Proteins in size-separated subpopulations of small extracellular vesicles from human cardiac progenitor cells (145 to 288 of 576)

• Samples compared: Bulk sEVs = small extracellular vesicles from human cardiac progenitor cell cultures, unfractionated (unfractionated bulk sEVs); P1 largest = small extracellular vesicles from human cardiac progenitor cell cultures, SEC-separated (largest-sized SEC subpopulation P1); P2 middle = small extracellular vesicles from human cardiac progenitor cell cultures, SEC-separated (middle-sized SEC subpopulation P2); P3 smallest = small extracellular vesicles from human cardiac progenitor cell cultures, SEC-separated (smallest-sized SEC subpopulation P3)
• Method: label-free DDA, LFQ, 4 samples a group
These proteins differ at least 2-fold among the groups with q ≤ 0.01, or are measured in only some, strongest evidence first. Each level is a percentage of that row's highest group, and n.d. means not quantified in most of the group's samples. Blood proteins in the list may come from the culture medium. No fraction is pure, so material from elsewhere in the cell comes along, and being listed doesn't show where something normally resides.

| gene | Bulk sEVs | P1 largest | P2 middle | P3 smallest |
| --- | --- | --- | --- | --- |
| SPARC | 29 | 27 | 11 | 100 |
| PGAM1/PGAM2 | 44 | 100 | 20 | 39 |
| DNAJA1 | 36 | 49 | 100 | 21 |
| EIF5A/EIF5AL1/EIF5A2 | 34 | 100 | 23 | 22 |
| TPT1 | 31 | 100 | 17 | 23 |
| PTTG1IP | 27 | 34 | 100 | 20 |
| RAB13 | 33 | 100 | 24 | 12 |
| PDCD6 | 22 | 21 | 100 | 22 |
| CALM3/CALM2/CALM1 | 33 | 100 | 20 | 48 |
| TOLLIP | 22 | 40 | 100 | n.d. |
| FRAS1 | 13 | n.d. | 6 | 100 |
| TIMP2 | 64 | 17 | 21 | 100 |
| PLOD3 | 89 | 22 | 100 | 96 |
| ACSL4 | 22 | 100 | 23 | 11 |
| SNX33 | 16 | 40 | 100 | n.d. |
| STXBP3 | 24 | 100 | 23 | 13 |
| COL18A1 | 34 | n.d. | 100 | 33 |
| SRPX2 | 56 | 21 | 56 | 100 |
| FLNC | 100 | 42 | 9 | 82 |
| SDC4 | 100 | 8 | 91 | 92 |
| CTNNA1 | 37 | 100 | 35 | 22 |
| RARRES1 | 11 | n.d. | 14 | 100 |
| RDX | 16 | 100 | 14 | 15 |
| FBLN2 | 35 | 18 | 49 | 100 |
| GNB2 | 31 | 100 | 28 | 21 |
| ITGA6 | 31 | 100 | 65 | 21 |
| PTPRA | 17 | 100 | 12 | n.d. |
| C1R | 31 | 12 | 12 | 100 |
| AKR1B1 | 26 | 100 | n.d. | 15 |
| PDGFRB | 31 | 100 | 42 | 23 |
| MPP1 | 18 | 100 | n.d. | n.d. |
| GPI | 37 | 100 | 15 | 82 |
| DMBT1 | 35 | 17 | 100 | 42 |
| LAMA1 | 10 | n.d. | 100 | 14 |
| CD81 | 23 | 48 | 100 | 25 |
| HEG1 | 41 | 100 | 78 | 24 |
| RAB6A/RAB6B | 46 | 100 | 36 | 26 |
| AEBP1 | 100 | 22 | n.d. | 14 |
| MIF | 35 | 100 | 20 | 19 |
| AZGP1 | 7 | 7 | n.d. | 100 |
| F11R | 30 | 100 | 65 | 22 |
| PACSIN2 | 29 | 100 | 38 | 25 |
| PTGFRN | 41 | 70 | 100 | 22 |
| SSC5D | 35 | 15 | 100 | 14 |
| ITGA3 | 34 | 100 | 66 | 22 |
| CSTB | 33 | 100 | n.d. | 19 |
| SRI | 46 | 96 | 100 | 25 |
| MCAM | 32 | 100 | 42 | 22 |
| ANPEP | 31 | 100 | 47 | 22 |
| CEMIP2 | 23 | 35 | 100 | 34 |
| YWHAZ | 41 | 100 | 21 | 44 |
| CPNE3 | 41 | 100 | 76 | 21 |
| LGALS1 | 44 | 100 | 29 | 36 |
| VPS37C | 24 | 29 | 100 | n.d. |
| TSPAN9 | 31 | 58 | 100 | 27 |
| EPB41L3 | 19 | 100 | n.d. | n.d. |
| BGN | 50 | 17 | 62 | 100 |
| TPI1 | 38 | 100 | 22 | 71 |
| CLIC1 | 40 | 100 | 28 | 42 |
| MYCT1 | 25 | 39 | 100 | n.d. |
| PRSS23 | 91 | 26 | 100 | 84 |
| TSPAN4 | 11 | n.d. | 100 | 35 |
| CACNA2D1 | 31 | 100 | 52 | 25 |
| ANXA5 | 33 | 100 | 22 | 68 |
| CD200 | 32 | 100 | 68 | 25 |
| IGSF8 | 38 | 72 | 100 | 24 |
| STX3 | 12 | 100 | n.d. | n.d. |
| ENO1 | 40 | 100 | 23 | 39 |
| ALDOA | 38 | 100 | 25 | 43 |
| FLOT2 | 24 | 33 | 100 | n.d. |
| PLXNA2 | 18 | 100 | n.d. | n.d. |
| GNAQ | 27 | 100 | 26 | 16 |
| ATP2B1 | 16 | 100 | n.d. | n.d. |
| ANXA1 | 33 | 100 | 26 | 34 |
| YWHAH | 36 | 100 | 25 | 46 |
| ITGA4 | 36 | 100 | 89 | 25 |
| MMP14 | 38 | 100 | 59 | 25 |
| DLG1 | 15 | 100 | n.d. | n.d. |
| SLC1A5 | 25 | 100 | 39 | 26 |
| PPIA | 36 | 100 | 33 | 26 |
| MSN | 31 | 100 | 29 | 24 |
| ADAM9 | 43 | 71 | 100 | 24 |
| RHOG | 30 | 100 | 41 | 25 |
| LIN7C | 21 | 100 | 14 | n.d. |
| GDI2 | 36 | 100 | 25 | 41 |
| BRWD1 | 28 | 10 | 100 | 69 |
| PECAM1 | 30 | 100 | 55 | 23 |
| LTBP2 | 100 | 32 | 26 | 44 |
| AIDA | 26 | 100 | n.d. | n.d. |
| ICAM1 | 42 | 100 | 73 | 20 |
| RAB7A | 41 | 100 | 77 | 29 |
| B2M | 35 | 100 | 43 | 21 |
| MYOF | 29 | 100 | 98 | 23 |
| LAMP2 | n.d. | 18 | 100 | 64 |
| SLC7A2 | 28 | 100 | 50 | n.d. |
| ITGB3 | 34 | 100 | 36 | 21 |
| PTPRK | 22 | 100 | 18 | n.d. |
| LYN | 17 | 100 | 50 | n.d. |
| ITGAV | 39 | 100 | 68 | 27 |
| SLC38A2 | 35 | 100 | 75 | 25 |
| GIPC1 | 29 | 100 | 28 | 21 |
| TXN | 38 | 100 | 23 | 32 |
| SLC3A2 | 34 | 100 | 47 | 26 |
| TSPAN5 | 30 | 33 | 100 | n.d. |
| CNRIP1 | 27 | 100 | n.d. | n.d. |
| TGFB1 | 63 | 28 | 54 | 100 |
| GNA13 | 29 | 100 | 29 | 24 |
| UBC/UBB/UBA52 | 43 | 46 | 100 | 19 |
| ANO6 | 27 | 100 | 33 | n.d. |
| FAM171A1 | 17 | 100 | n.d. | n.d. |
| STXBP2 | 47 | 100 | 24 | 27 |
| DSG2 | 18 | 100 | n.d. | n.d. |
| SLC7A11 | 24 | 100 | 32 | n.d. |
| FRMD6 | 16 | 100 | n.d. | n.d. |
| EPHB2 | 25 | 100 | 42 | 23 |
| EHD4 | 38 | 100 | 67 | 30 |
| THBS1 | 100 | 13 | 31 | 66 |
| XRCC6 | 62 | 25 | 77 | 100 |
| TAGLN | 40 | 100 | 32 | 39 |
| RAB23 | 24 | 100 | n.d. | n.d. |
| STX4 | 24 | 100 | n.d. | n.d. |
| TPM4 | 84 | 100 | 28 | 66 |
| S100A10 | 42 | 100 | 34 | 24 |
| LIPG | 95 | 35 | 75 | 100 |
| RECK | 18 | 100 | 37 | n.d. |
| RRAS | 36 | 100 | 52 | 26 |
| RP2 | 23 | 100 | n.d. | n.d. |
| LIMS1 | 50 | 100 | n.d. | 25 |
| FMNL2 | 29 | 100 | 85 | n.d. |
| DNM1L | 51 | 28 | 71 | 100 |
| ARHGDIB | 34 | 100 | 24 | 31 |
| SLC44A1 | 31 | 78 | 100 | 40 |
| VPS36 | n.d. | 25 | 100 | n.d. |
| BROX | 30 | 33 | 100 | 30 |
| CD99 | 45 | 100 | 18 | n.d. |
| CXCL6 | 68 | 26 | 61 | 100 |
| JUP | 43 | 100 | 38 | 31 |
| SERPINH1 | 78 | 30 | 74 | 100 |
| SLC16A3 | 31 | 100 | 32 | 21 |
| RPL10A | 34 | 21 | 23 | 100 |
| LHFPL2 | 47 | 100 | 94 | 25 |
| FSCN1 | 44 | 100 | 23 | 43 |
| ECE1 | 32 | 100 | 48 | 31 |
| CTNNB1 | 48 | 100 | 49 | 34 |